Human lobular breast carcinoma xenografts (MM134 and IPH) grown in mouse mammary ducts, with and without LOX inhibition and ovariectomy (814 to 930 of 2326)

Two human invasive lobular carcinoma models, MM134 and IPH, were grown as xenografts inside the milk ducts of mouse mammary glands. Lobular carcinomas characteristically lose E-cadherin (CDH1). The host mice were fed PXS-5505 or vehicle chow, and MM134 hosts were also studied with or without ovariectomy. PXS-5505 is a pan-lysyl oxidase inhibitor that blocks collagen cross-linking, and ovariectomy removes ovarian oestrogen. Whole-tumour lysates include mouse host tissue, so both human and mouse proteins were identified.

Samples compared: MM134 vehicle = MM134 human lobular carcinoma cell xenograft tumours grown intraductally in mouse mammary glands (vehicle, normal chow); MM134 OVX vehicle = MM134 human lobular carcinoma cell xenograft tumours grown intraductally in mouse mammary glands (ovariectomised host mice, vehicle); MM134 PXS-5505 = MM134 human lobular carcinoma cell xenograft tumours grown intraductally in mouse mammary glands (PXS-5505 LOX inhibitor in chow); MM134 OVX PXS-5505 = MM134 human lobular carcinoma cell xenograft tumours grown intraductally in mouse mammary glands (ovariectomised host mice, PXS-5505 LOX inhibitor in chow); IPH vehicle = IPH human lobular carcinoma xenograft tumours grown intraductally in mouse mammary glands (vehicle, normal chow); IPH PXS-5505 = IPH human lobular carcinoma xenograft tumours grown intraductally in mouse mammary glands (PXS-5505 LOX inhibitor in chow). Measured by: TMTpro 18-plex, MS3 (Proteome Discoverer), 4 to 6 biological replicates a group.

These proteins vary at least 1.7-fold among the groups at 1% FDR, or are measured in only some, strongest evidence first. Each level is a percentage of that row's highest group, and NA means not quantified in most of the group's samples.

ZNF598, E3 ubiquitin-protein ligase ZNF598 [Q86UK7] — MM134 vehicle = 46, MM134 OVX vehicle = 37, MM134 PXS-5505 = 38, MM134 OVX PXS-5505 = 40, IPH vehicle = 100, IPH PXS-5505 = 100
ACAD8, Isobutyryl-CoA dehydrogenase, mitochondrial [Q9UKU7] — MM134 vehicle = 31, MM134 OVX vehicle = 36, MM134 PXS-5505 = 24, MM134 OVX PXS-5505 = 38, IPH vehicle = 100, IPH PXS-5505 = 91
ACTN1, Alpha-actinin-1 [P12814] — MM134 vehicle = 100, MM134 OVX vehicle = 74, MM134 PXS-5505 = 89, MM134 OVX PXS-5505 = 93, IPH vehicle = 33, IPH PXS-5505 = 35
ALDH2, Aldehyde dehydrogenase, mitochondrial [P05091] — MM134 vehicle = 49, MM134 OVX vehicle = 54, MM134 PXS-5505 = 33, MM134 OVX PXS-5505 = 51, IPH vehicle = 100, IPH PXS-5505 = 98
ANXA5, Annexin A5 [P08758] — MM134 vehicle = 97, MM134 OVX vehicle = 92, MM134 PXS-5505 = 90, MM134 OVX PXS-5505 = 100, IPH vehicle = 38, IPH PXS-5505 = 35
LIN52, Protein lin-52 homolog [Q52LA3] — MM134 vehicle = 82, MM134 OVX vehicle = 75, MM134 PXS-5505 = 100, MM134 OVX PXS-5505 = 97, IPH vehicle = 37, IPH PXS-5505 = 30
GYS1, Glycogen [starch] synthase, muscle [P13807] — MM134 vehicle = 33, MM134 OVX vehicle = 32, MM134 PXS-5505 = 33, MM134 OVX PXS-5505 = 31, IPH vehicle = 100, IPH PXS-5505 = 86
EXOSC7, Exosome complex component RRP42 [Q15024] — MM134 vehicle = 100, MM134 OVX vehicle = 71, MM134 PXS-5505 = 74, MM134 OVX PXS-5505 = 65, IPH vehicle = 38, IPH PXS-5505 = 37
COG2, Conserved oligomeric Golgi complex subunit 2 [Q14746] — MM134 vehicle = 28, MM134 OVX vehicle = 29, MM134 PXS-5505 = 30, MM134 OVX PXS-5505 = 26, IPH vehicle = 100, IPH PXS-5505 = 80
KTN1, Kinectin [Q86UP2] — MM134 vehicle = 52, MM134 OVX vehicle = 38, MM134 PXS-5505 = 36, MM134 OVX PXS-5505 = 38, IPH vehicle = 90, IPH PXS-5505 = 100
CUTC, Copper homeostasis protein cutC homolog [Q9NTM9] — MM134 vehicle = 78, MM134 OVX vehicle = 100, MM134 PXS-5505 = 64, MM134 OVX PXS-5505 = 91, IPH vehicle = 36, IPH PXS-5505 = 30
EPB41L2, Band 4.1-like protein 2 [O43491] — MM134 vehicle = 100, MM134 OVX vehicle = 60, MM134 PXS-5505 = 90, MM134 OVX PXS-5505 = 70, IPH vehicle = 33, IPH PXS-5505 = 31
NOSTRIN, Nostrin [Q8IVI9] — MM134 vehicle = 47, MM134 OVX vehicle = 32, MM134 PXS-5505 = 57, MM134 OVX PXS-5505 = 28, IPH vehicle = 100, IPH PXS-5505 = 85
PEX11B, Peroxisomal membrane protein 11B [O96011] — MM134 vehicle = 28, MM134 OVX vehicle = 30, MM134 PXS-5505 = 27, MM134 OVX PXS-5505 = 21, IPH vehicle = 100, IPH PXS-5505 = 93
ORMDL3, ORM1-like protein 3 [Q8N138] — MM134 vehicle = 33, MM134 OVX vehicle = 29, MM134 PXS-5505 = 32, MM134 OVX PXS-5505 = 31, IPH vehicle = 98, IPH PXS-5505 = 100
MEGF9, Multiple epidermal growth factor-like domains protein 9 [Q9H1U4] — MM134 vehicle = 100, MM134 OVX vehicle = 76, MM134 PXS-5505 = 95, MM134 OVX PXS-5505 = 69, IPH vehicle = 32, IPH PXS-5505 = 34
RBBP5, Retinoblastoma-binding protein 5 [Q15291] — MM134 vehicle = 100, MM134 OVX vehicle = 81, MM134 PXS-5505 = 82, MM134 OVX PXS-5505 = 79, IPH vehicle = 42, IPH PXS-5505 = 40
SH3BGRL, Adapter SH3BGRL [O75368] — MM134 vehicle = 36, MM134 OVX vehicle = 54, MM134 PXS-5505 = 44, MM134 OVX PXS-5505 = 50, IPH vehicle = 100, IPH PXS-5505 = 99
TBC1D5, TBC1 domain family member 5 [Q92609] — MM134 vehicle = 39, MM134 OVX vehicle = 37, MM134 PXS-5505 = 38, MM134 OVX PXS-5505 = 33, IPH vehicle = 100, IPH PXS-5505 = 93
GFER, FAD-linked sulfhydryl oxidase ALR [P55789] — MM134 vehicle = 54, MM134 OVX vehicle = 48, MM134 PXS-5505 = 39, MM134 OVX PXS-5505 = 48, IPH vehicle = 96, IPH PXS-5505 = 100
PELP1, Proline-, glutamic acid- and leucine-rich protein 1 [Q8IZL8] — MM134 vehicle = 44, MM134 OVX vehicle = 35, MM134 PXS-5505 = 35, MM134 OVX PXS-5505 = 32, IPH vehicle = 100, IPH PXS-5505 = 92
TGOLN2, Trans-Golgi network integral membrane protein 2 [O43493] — MM134 vehicle = 41, MM134 OVX vehicle = 37, MM134 PXS-5505 = 35, MM134 OVX PXS-5505 = 36, IPH vehicle = 91, IPH PXS-5505 = 100
LTN1, E3 ubiquitin-protein ligase listerin [O94822] — MM134 vehicle = 33, MM134 OVX vehicle = 32, MM134 PXS-5505 = 29, MM134 OVX PXS-5505 = 24, IPH vehicle = 100, IPH PXS-5505 = 92
RGS3, Regulator of G-protein signaling 3 [P49796] — MM134 vehicle = 48, MM134 OVX vehicle = 37, MM134 PXS-5505 = 39, MM134 OVX PXS-5505 = 43, IPH vehicle = 96, IPH PXS-5505 = 100
ANXA7, Annexin A7 [P20073] — MM134 vehicle = 93, MM134 OVX vehicle = 96, MM134 PXS-5505 = 87, MM134 OVX PXS-5505 = 100, IPH vehicle = 44, IPH PXS-5505 = 33
CRYL1, Lambda-crystallin homolog [Q9Y2S2] — MM134 vehicle = 88, MM134 OVX vehicle = 98, MM134 PXS-5505 = 87, MM134 OVX PXS-5505 = 100, IPH vehicle = 40, IPH PXS-5505 = 44
SHANK2, SH3 and multiple ankyrin repeat domains protein 2 [Q9UPX8] — MM134 vehicle = 75, MM134 OVX vehicle = 100, MM134 PXS-5505 = 69, MM134 OVX PXS-5505 = 79, IPH vehicle = 28, IPH PXS-5505 = 29
MGST3, Glutathione S-transferase 3, mitochondrial [O14880] — MM134 vehicle = 100, MM134 OVX vehicle = 91, MM134 PXS-5505 = 60, MM134 OVX PXS-5505 = 73, IPH vehicle = 28, IPH PXS-5505 = 23
SNX16, Sorting nexin-16 [P57768] — MM134 vehicle = 41, MM134 OVX vehicle = 35, MM134 PXS-5505 = 38, MM134 OVX PXS-5505 = 35, IPH vehicle = 97, IPH PXS-5505 = 100
Tspan15, Tetraspanin-15 [F7BWT7] from Mus musculus — MM134 vehicle = 26, MM134 OVX vehicle = 33, MM134 PXS-5505 = 28, MM134 OVX PXS-5505 = 28, IPH vehicle = 100, IPH PXS-5505 = 87
UFL1, E3 UFM1-protein ligase 1 [O94874] — MM134 vehicle = 26, MM134 OVX vehicle = 28, MM134 PXS-5505 = 25, MM134 OVX PXS-5505 = 24, IPH vehicle = 100, IPH PXS-5505 = 86
SPTLC1, Serine palmitoyltransferase 1 [O15269] — MM134 vehicle = 36, MM134 OVX vehicle = 35, MM134 PXS-5505 = 31, MM134 OVX PXS-5505 = 31, IPH vehicle = 100, IPH PXS-5505 = 88
ASCC3, Activating signal cointegrator 1 complex subunit 3 [Q8N3C0] — MM134 vehicle = 35, MM134 OVX vehicle = 30, MM134 PXS-5505 = 41, MM134 OVX PXS-5505 = 32, IPH vehicle = 96, IPH PXS-5505 = 100
SCARB1, Scavenger receptor class B member 1 [Q8WTV0] — MM134 vehicle = 42, MM134 OVX vehicle = 23, MM134 PXS-5505 = 27, MM134 OVX PXS-5505 = 24, IPH vehicle = 100, IPH PXS-5505 = 85
ESD, S-formylglutathione hydrolase [P10768] — MM134 vehicle = 100, MM134 OVX vehicle = 97, MM134 PXS-5505 = 100, MM134 OVX PXS-5505 = 96, IPH vehicle = 45, IPH PXS-5505 = 40
SIAE, Sialate O-acetylesterase [Q9HAT2] — MM134 vehicle = 100, MM134 OVX vehicle = 89, MM134 PXS-5505 = 98, MM134 OVX PXS-5505 = 90, IPH vehicle = 41, IPH PXS-5505 = 40
NUB1, NEDD8 ultimate buster 1 [Q9Y5A7] — MM134 vehicle = 100, MM134 OVX vehicle = 92, MM134 PXS-5505 = 81, MM134 OVX PXS-5505 = 92, IPH vehicle = 38, IPH PXS-5505 = 36
TSC22D3, TSC22 domain family protein 3 [Q99576] — MM134 vehicle = 89, MM134 OVX vehicle = 88, MM134 PXS-5505 = 69, MM134 OVX PXS-5505 = 100, IPH vehicle = 32, IPH PXS-5505 = 30
DUSP3, Dual specificity protein phosphatase 3 [P51452] — MM134 vehicle = 40, MM134 OVX vehicle = 47, MM134 PXS-5505 = 43, MM134 OVX PXS-5505 = 44, IPH vehicle = 100, IPH PXS-5505 = 82
CARMIL1, F-actin-uncapping protein LRRC16A [Q5VZK9] — MM134 vehicle = 35, MM134 OVX vehicle = 29, MM134 PXS-5505 = 29, MM134 OVX PXS-5505 = 26, IPH vehicle = 100, IPH PXS-5505 = 79
Drg1, Developmentally-regulated GTP-binding protein 1 [P32233] from Mus musculus — MM134 vehicle = 37, MM134 OVX vehicle = 30, MM134 PXS-5505 = 29, MM134 OVX PXS-5505 = 30, IPH vehicle = 100, IPH PXS-5505 = 92
PLOD1, Procollagen-lysine,2-oxoglutarate 5-dioxygenase 1 [Q02809] — MM134 vehicle = 48, MM134 OVX vehicle = 38, MM134 PXS-5505 = 37, MM134 OVX PXS-5505 = 35, IPH vehicle = 82, IPH PXS-5505 = 100
EXOSC2, Exosome complex component RRP4 [Q13868] — MM134 vehicle = 100, MM134 OVX vehicle = 80, MM134 PXS-5505 = 89, MM134 OVX PXS-5505 = 86, IPH vehicle = 45, IPH PXS-5505 = 41
TIPRL, TIP41-like protein [O75663] — MM134 vehicle = 88, MM134 OVX vehicle = 100, MM134 PXS-5505 = 91, MM134 OVX PXS-5505 = 95, IPH vehicle = 49, IPH PXS-5505 = 42
PHPT1, 14 kDa phosphohistidine phosphatase [Q9NRX4] — MM134 vehicle = 100, MM134 OVX vehicle = 92, MM134 PXS-5505 = 74, MM134 OVX PXS-5505 = 90, IPH vehicle = 39, IPH PXS-5505 = 40
DERPC, Decreased expression in renal and prostate cancer protein [P0CG12] — MM134 vehicle = 100, MM134 OVX vehicle = 75, MM134 PXS-5505 = 83, MM134 OVX PXS-5505 = 78, IPH vehicle = 39, IPH PXS-5505 = 46
Bcl2l1, Bcl-2-like protein 1 [Q64373] from Mus musculus — MM134 vehicle = 44, MM134 OVX vehicle = 37, MM134 PXS-5505 = 43, MM134 OVX PXS-5505 = 38, IPH vehicle = 100, IPH PXS-5505 = 93
TRIM2, Tripartite motif-containing protein 2 [Q9C040] — MM134 vehicle = 36, MM134 OVX vehicle = 40, MM134 PXS-5505 = 34, MM134 OVX PXS-5505 = 35, IPH vehicle = 100, IPH PXS-5505 = 97
NCAPH2, Condensin-2 complex subunit H2 [Q6IBW4] — MM134 vehicle = 100, MM134 OVX vehicle = 68, MM134 PXS-5505 = 95, MM134 OVX PXS-5505 = 63, IPH vehicle = 31, IPH PXS-5505 = 22
PIGS, GPI-anchor transamidase component PIGS [Q96S52] — MM134 vehicle = 47, MM134 OVX vehicle = 36, MM134 PXS-5505 = 42, MM134 OVX PXS-5505 = 39, IPH vehicle = 100, IPH PXS-5505 = 93
PSAP, Prosaposin [P07602] — MM134 vehicle = 36, MM134 OVX vehicle = 42, MM134 PXS-5505 = 40, MM134 OVX PXS-5505 = 40, IPH vehicle = 100, IPH PXS-5505 = 84
FASTKD1, FAST kinase domain-containing protein 1, mitochondrial [Q53R41] — MM134 vehicle = 32, MM134 OVX vehicle = 42, MM134 PXS-5505 = 37, MM134 OVX PXS-5505 = 37, IPH vehicle = 91, IPH PXS-5505 = 100
Mgu, Uroporphyrinogen-III synthase [P10746] — MM134 vehicle = 88, MM134 OVX vehicle = 92, MM134 PXS-5505 = 70, MM134 OVX PXS-5505 = 100, IPH vehicle = 42, IPH PXS-5505 = 35
IRF2BPL, Probable E3 ubiquitin-protein ligase IRF2BPL [Q9H1B7] — MM134 vehicle = 93, MM134 OVX vehicle = 96, MM134 PXS-5505 = 90, MM134 OVX PXS-5505 = 100, IPH vehicle = 39, IPH PXS-5505 = 37
PAIP1, Polyadenylate-binding protein-interacting protein 1 [Q9H074] — MM134 vehicle = 45, MM134 OVX vehicle = 28, MM134 PXS-5505 = 31, MM134 OVX PXS-5505 = 30, IPH vehicle = 100, IPH PXS-5505 = 88
COX7A2, Cytochrome c oxidase subunit 7A2, mitochondrial [P14406] — MM134 vehicle = 31, MM134 OVX vehicle = 28, MM134 PXS-5505 = 32, MM134 OVX PXS-5505 = 27, IPH vehicle = 94, IPH PXS-5505 = 100
ATN1, Atrophin-1 [P54259] — MM134 vehicle = 100, MM134 OVX vehicle = 79, MM134 PXS-5505 = 76, MM134 OVX PXS-5505 = 84, IPH vehicle = 39, IPH PXS-5505 = 38
CYB5A, Cytochrome b5 [P00167] — MM134 vehicle = 38, MM134 OVX vehicle = 37, MM134 PXS-5505 = 42, MM134 OVX PXS-5505 = 39, IPH vehicle = 100, IPH PXS-5505 = 86
HEXIM2, Protein HEXIM2 [Q96MH2] — MM134 vehicle = 40, MM134 OVX vehicle = 28, MM134 PXS-5505 = 36, MM134 OVX PXS-5505 = 33, IPH vehicle = 89, IPH PXS-5505 = 100
CES1, Liver carboxylesterase 1 [P23141] — MM134 vehicle = 16, MM134 OVX vehicle = 20, MM134 PXS-5505 = 27, MM134 OVX PXS-5505 = 33, IPH vehicle = 74, IPH PXS-5505 = 100
CCDC9, Coiled-coil domain-containing protein 9 [Q9Y3X0] — MM134 vehicle = 58, MM134 OVX vehicle = 41, MM134 PXS-5505 = 46, MM134 OVX PXS-5505 = 41, IPH vehicle = 99, IPH PXS-5505 = 100
GLO1, Lactoylglutathione lyase [Q04760] — MM134 vehicle = 95, MM134 OVX vehicle = 94, MM134 PXS-5505 = 78, MM134 OVX PXS-5505 = 100, IPH vehicle = 34, IPH PXS-5505 = 39
COG4, Conserved oligomeric Golgi complex subunit 4 [Q9H9E3] — MM134 vehicle = 34, MM134 OVX vehicle = 36, MM134 PXS-5505 = 35, MM134 OVX PXS-5505 = 33, IPH vehicle = 100, IPH PXS-5505 = 100
EEIG2, EEIG family member 2 [Q5T8I3] — MM134 vehicle = 100, MM134 OVX vehicle = 74, MM134 PXS-5505 = 90, MM134 OVX PXS-5505 = 67, IPH vehicle = 30, IPH PXS-5505 = 28
NAGA, Alpha-N-acetylgalactosaminidase [P17050] — MM134 vehicle = 100, MM134 OVX vehicle = 73, MM134 PXS-5505 = 65, MM134 OVX PXS-5505 = 63, IPH vehicle = 34, IPH PXS-5505 = 31
ALG1, Chitobiosyldiphosphodolichol beta-mannosyltransferase [Q9BT22] — MM134 vehicle = 29, MM134 OVX vehicle = 27, MM134 PXS-5505 = 25, MM134 OVX PXS-5505 = 21, IPH vehicle = 100, IPH PXS-5505 = 88
UGGT1, UDP-glucose:glycoprotein glucosyltransferase 1 [Q9NYU2] — MM134 vehicle = 40, MM134 OVX vehicle = 36, MM134 PXS-5505 = 36, MM134 OVX PXS-5505 = 34, IPH vehicle = 100, IPH PXS-5505 = 90
LAMTOR2, Ragulator complex protein LAMTOR2 [Q9Y2Q5] — MM134 vehicle = 49, MM134 OVX vehicle = 49, MM134 PXS-5505 = 43, MM134 OVX PXS-5505 = 47, IPH vehicle = 100, IPH PXS-5505 = 93
SCP2, Sterol carrier protein 2 [P22307] — MM134 vehicle = 46, MM134 OVX vehicle = 47, MM134 PXS-5505 = 38, MM134 OVX PXS-5505 = 43, IPH vehicle = 100, IPH PXS-5505 = 85
MARCKSL1, MARCKS-related protein [P49006] — MM134 vehicle = 100, MM134 OVX vehicle = 59, MM134 PXS-5505 = 61, MM134 OVX PXS-5505 = 75, IPH vehicle = 23, IPH PXS-5505 = 23
FBXO7, F-box only protein 7 [Q9Y3I1] — MM134 vehicle = 98, MM134 OVX vehicle = 96, MM134 PXS-5505 = 98, MM134 OVX PXS-5505 = 100, IPH vehicle = 37, IPH PXS-5505 = 29
UNC119B, Protein unc-119 homolog B [A6NIH7] — MM134 vehicle = 91, MM134 OVX vehicle = 95, MM134 PXS-5505 = 90, MM134 OVX PXS-5505 = 100, IPH vehicle = 42, IPH PXS-5505 = 40
PTGR2, Prostaglandin reductase 2 [Q8N8N7] — MM134 vehicle = 86, MM134 OVX vehicle = 100, MM134 PXS-5505 = 74, MM134 OVX PXS-5505 = 96, IPH vehicle = 38, IPH PXS-5505 = 38
LCP1, Plastin-2 [P13796] — MM134 vehicle = 40, MM134 OVX vehicle = 38, MM134 PXS-5505 = 32, MM134 OVX PXS-5505 = 41, IPH vehicle = 96, IPH PXS-5505 = 100
FBP2, Fructose-1,6-bisphosphatase isozyme 2 [O00757] — MM134 vehicle = 76, MM134 OVX vehicle = 92, MM134 PXS-5505 = 74, MM134 OVX PXS-5505 = 100, IPH vehicle = 42, IPH PXS-5505 = 34
TRIP4, Activating signal cointegrator 1 [Q15650] — MM134 vehicle = 40, MM134 OVX vehicle = 34, MM134 PXS-5505 = 34, MM134 OVX PXS-5505 = 33, IPH vehicle = 100, IPH PXS-5505 = 91
EIF4EBP2, Eukaryotic translation initiation factor 4E-binding protein 2 [Q13542] — MM134 vehicle = 100, MM134 OVX vehicle = 73, MM134 PXS-5505 = 68, MM134 OVX PXS-5505 = 90, IPH vehicle = 33, IPH PXS-5505 = 32
CDK2, Cyclin-dependent kinase 2 [P24941] — MM134 vehicle = 52, MM134 OVX vehicle = 36, MM134 PXS-5505 = 50, MM134 OVX PXS-5505 = 32, IPH vehicle = 88, IPH PXS-5505 = 100
TRPM4, Transient receptor potential cation channel subfamily M member 4 [Q8TD43] — MM134 vehicle = 37, MM134 OVX vehicle = 30, MM134 PXS-5505 = 41, MM134 OVX PXS-5505 = 32, IPH vehicle = 100, IPH PXS-5505 = 99
Gosr1, Golgi SNAP receptor complex member 1 [O88630] from Mus musculus — MM134 vehicle = 50, MM134 OVX vehicle = 47, MM134 PXS-5505 = 42, MM134 OVX PXS-5505 = 45, IPH vehicle = 100, IPH PXS-5505 = 96
VASN, Vasorin [Q6EMK4] — MM134 vehicle = 54, MM134 OVX vehicle = 46, MM134 PXS-5505 = 42, MM134 OVX PXS-5505 = 45, IPH vehicle = 95, IPH PXS-5505 = 100
TNFAIP8L3, Tumor necrosis factor alpha-induced protein 8-like protein 3 [Q5GJ75] — MM134 vehicle = 51, MM134 OVX vehicle = 100, MM134 PXS-5505 = 48, MM134 OVX PXS-5505 = 86, IPH vehicle = 31, IPH PXS-5505 = 36
CDK5RAP1, Mitochondrial tRNA methylthiotransferase CDK5RAP1 [Q96SZ6] — MM134 vehicle = 31, MM134 OVX vehicle = 29, MM134 PXS-5505 = 32, MM134 OVX PXS-5505 = 32, IPH vehicle = 100, IPH PXS-5505 = 92
PLEKHA2, Pleckstrin homology domain-containing family A member 2 [Q9HB19] — MM134 vehicle = 40, MM134 OVX vehicle = 42, MM134 PXS-5505 = 37, MM134 OVX PXS-5505 = 38, IPH vehicle = 100, IPH PXS-5505 = 94
GALK2, N-acetylgalactosamine kinase [Q01415] — MM134 vehicle = 31, MM134 OVX vehicle = 39, MM134 PXS-5505 = 29, MM134 OVX PXS-5505 = 37, IPH vehicle = 100, IPH PXS-5505 = 88
LTA4H, Leukotriene A-4 hydrolase [P09960] — MM134 vehicle = 76, MM134 OVX vehicle = 100, MM134 PXS-5505 = 71, MM134 OVX PXS-5505 = 98, IPH vehicle = 43, IPH PXS-5505 = 41
HMGCL, Hydroxymethylglutaryl-CoA lyase, mitochondrial [P35914] — MM134 vehicle = 100, MM134 OVX vehicle = 98, MM134 PXS-5505 = 82, MM134 OVX PXS-5505 = 98, IPH vehicle = 48, IPH PXS-5505 = 47
PPFIA1, Liprin-alpha-1 [Q13136] — MM134 vehicle = 100, MM134 OVX vehicle = 93, MM134 PXS-5505 = 98, MM134 OVX PXS-5505 = 92, IPH vehicle = 29, IPH PXS-5505 = 29
COG1, Conserved oligomeric Golgi complex subunit 1 [Q8WTW3] — MM134 vehicle = 24, MM134 OVX vehicle = 30, MM134 PXS-5505 = 29, MM134 OVX PXS-5505 = 26, IPH vehicle = 100, IPH PXS-5505 = 91
BAG1, BAG family molecular chaperone regulator 1 [Q99933] — MM134 vehicle = 100, MM134 OVX vehicle = 75, MM134 PXS-5505 = 83, MM134 OVX PXS-5505 = 74, IPH vehicle = 42, IPH PXS-5505 = 40
CENPS, Centromere protein S [Q8N2Z9] — MM134 vehicle = 100, MM134 OVX vehicle = 48, MM134 PXS-5505 = 78, MM134 OVX PXS-5505 = 48, IPH vehicle = 31, IPH PXS-5505 = 30
MAN2C1, Alpha-mannosidase 2C1 [Q9NTJ4] — MM134 vehicle = 100, MM134 OVX vehicle = 86, MM134 PXS-5505 = 74, MM134 OVX PXS-5505 = 83, IPH vehicle = 31, IPH PXS-5505 = 32
CHAC2, Glutathione-specific gamma-glutamylcyclotransferase 2 [Q8WUX2] — MM134 vehicle = 92, MM134 OVX vehicle = 86, MM134 PXS-5505 = 87, MM134 OVX PXS-5505 = 100, IPH vehicle = 37, IPH PXS-5505 = 42
BAG2, BAG family molecular chaperone regulator 2 [O95816] — MM134 vehicle = 30, MM134 OVX vehicle = 23, MM134 PXS-5505 = 30, MM134 OVX PXS-5505 = 31, IPH vehicle = 65, IPH PXS-5505 = 100
SLC25A13, Electrogenic aspartate/glutamate antiporter SLC25A13, mitochondrial [Q9UJS0] — MM134 vehicle = 29, MM134 OVX vehicle = 35, MM134 PXS-5505 = 33, MM134 OVX PXS-5505 = 33, IPH vehicle = 100, IPH PXS-5505 = 91
TM9SF4, Transmembrane 9 superfamily member 4 [Q92544] — MM134 vehicle = 35, MM134 OVX vehicle = 26, MM134 PXS-5505 = 16, MM134 OVX PXS-5505 = 23, IPH vehicle = 100, IPH PXS-5505 = 80
FAM114A1, Protein NOXP20 [Q8IWE2] — MM134 vehicle = 38, MM134 OVX vehicle = 24, MM134 PXS-5505 = 30, MM134 OVX PXS-5505 = 27, IPH vehicle = 100, IPH PXS-5505 = 95
TBL2, Transducin beta-like protein 2 [Q9Y4P3] — MM134 vehicle = 39, MM134 OVX vehicle = 31, MM134 PXS-5505 = 36, MM134 OVX PXS-5505 = 26, IPH vehicle = 100, IPH PXS-5505 = 92
TPD52L1, Tumor protein D53 [Q16890] — MM134 vehicle = 49, MM134 OVX vehicle = 31, MM134 PXS-5505 = 52, MM134 OVX PXS-5505 = 28, IPH vehicle = 95, IPH PXS-5505 = 100
FUS, RNA-binding protein FUS [P35637] — MM134 vehicle = 100, MM134 OVX vehicle = 87, MM134 PXS-5505 = 97, MM134 OVX PXS-5505 = 92, IPH vehicle = 40, IPH PXS-5505 = 43
HP1BP3, Heterochromatin protein 1-binding protein 3 [Q5SSJ5] — MM134 vehicle = 82, MM134 OVX vehicle = 100, MM134 PXS-5505 = 66, MM134 OVX PXS-5505 = 82, IPH vehicle = 25, IPH PXS-5505 = 26
ENO1, Alpha-enolase [P06733] — MM134 vehicle = 56, MM134 OVX vehicle = 43, MM134 PXS-5505 = 50, MM134 OVX PXS-5505 = 40, IPH vehicle = 100, IPH PXS-5505 = 97
COPS6, COP9 signalosome complex subunit 6 [Q7L5N1] — MM134 vehicle = 99, MM134 OVX vehicle = 92, MM134 PXS-5505 = 100, MM134 OVX PXS-5505 = 98, IPH vehicle = 48, IPH PXS-5505 = 42
TM9SF3, Transmembrane 9 superfamily member 3 [Q9HD45] — MM134 vehicle = 42, MM134 OVX vehicle = 47, MM134 PXS-5505 = 48, MM134 OVX PXS-5505 = 41, IPH vehicle = 100, IPH PXS-5505 = 83
HMG20A, High mobility group protein 20A [Q9NP66] — MM134 vehicle = 100, MM134 OVX vehicle = 80, MM134 PXS-5505 = 78, MM134 OVX PXS-5505 = 89, IPH vehicle = 39, IPH PXS-5505 = 33
Apex1, DNA repair nuclease/redox regulator APEX1 [P28352] from Mus musculus — MM134 vehicle = 84, MM134 OVX vehicle = 86, MM134 PXS-5505 = 100, MM134 OVX PXS-5505 = 83, IPH vehicle = 27, IPH PXS-5505 = 27
SNAP25, Synaptosomal-associated protein 25 [P60880] — MM134 vehicle = 90, MM134 OVX vehicle = 100, MM134 PXS-5505 = 76, MM134 OVX PXS-5505 = 85, IPH vehicle = 21, IPH PXS-5505 = 27
MMGT1, ER membrane protein complex subunit 5 [Q8N4V1] — MM134 vehicle = 50, MM134 OVX vehicle = 37, MM134 PXS-5505 = 46, MM134 OVX PXS-5505 = 42, IPH vehicle = 96, IPH PXS-5505 = 100
MIF, Macrophage migration inhibitory factor [P14174] — MM134 vehicle = 100, MM134 OVX vehicle = 72, MM134 PXS-5505 = 81, MM134 OVX PXS-5505 = 83, IPH vehicle = 39, IPH PXS-5505 = 40
Srsf7, Serine/arginine-rich splicing factor 7 [Q8BL97] from Mus musculus — MM134 vehicle = 100, MM134 OVX vehicle = 76, MM134 PXS-5505 = 89, MM134 OVX PXS-5505 = 82, IPH vehicle = 40, IPH PXS-5505 = 44
CD99L2, CD99 antigen-like protein 2 [Q8TCZ2] — MM134 vehicle = 42, MM134 OVX vehicle = 43, MM134 PXS-5505 = 40, MM134 OVX PXS-5505 = 37, IPH vehicle = 100, IPH PXS-5505 = 98
Macf1, Microtubule-actin cross-linking factor 1, isoforms 1/2/3/4 [Q9QXZ0] from Mus musculus — MM134 vehicle = 98, MM134 OVX vehicle = 66, MM134 PXS-5505 = 100, MM134 OVX PXS-5505 = 68, IPH vehicle = 36, IPH PXS-5505 = 38
TRIP6, Thyroid receptor-interacting protein 6 [Q15654] — MM134 vehicle = 33, MM134 OVX vehicle = 34, MM134 PXS-5505 = 45, MM134 OVX PXS-5505 = 37, IPH vehicle = 100, IPH PXS-5505 = 74
ZFYVE16, Zinc finger FYVE domain-containing protein 16 [Q7Z3T8] — MM134 vehicle = 40, MM134 OVX vehicle = 35, MM134 PXS-5505 = 34, MM134 OVX PXS-5505 = 31, IPH vehicle = 100, IPH PXS-5505 = 91
VRK2, Serine/threonine-protein kinase VRK2 [Q86Y07] — MM134 vehicle = 39, MM134 OVX vehicle = 33, MM134 PXS-5505 = 37, MM134 OVX PXS-5505 = 32, IPH vehicle = 100, IPH PXS-5505 = 79
PYM1, Partner of Y14 and mago [Q9BRP8] — MM134 vehicle = 49, MM134 OVX vehicle = 42, MM134 PXS-5505 = 43, MM134 OVX PXS-5505 = 45, IPH vehicle = 98, IPH PXS-5505 = 100
CAPN1, Calpain-1 catalytic subunit [P07384] — MM134 vehicle = 45, MM134 OVX vehicle = 40, MM134 PXS-5505 = 36, MM134 OVX PXS-5505 = 35, IPH vehicle = 100, IPH PXS-5505 = 88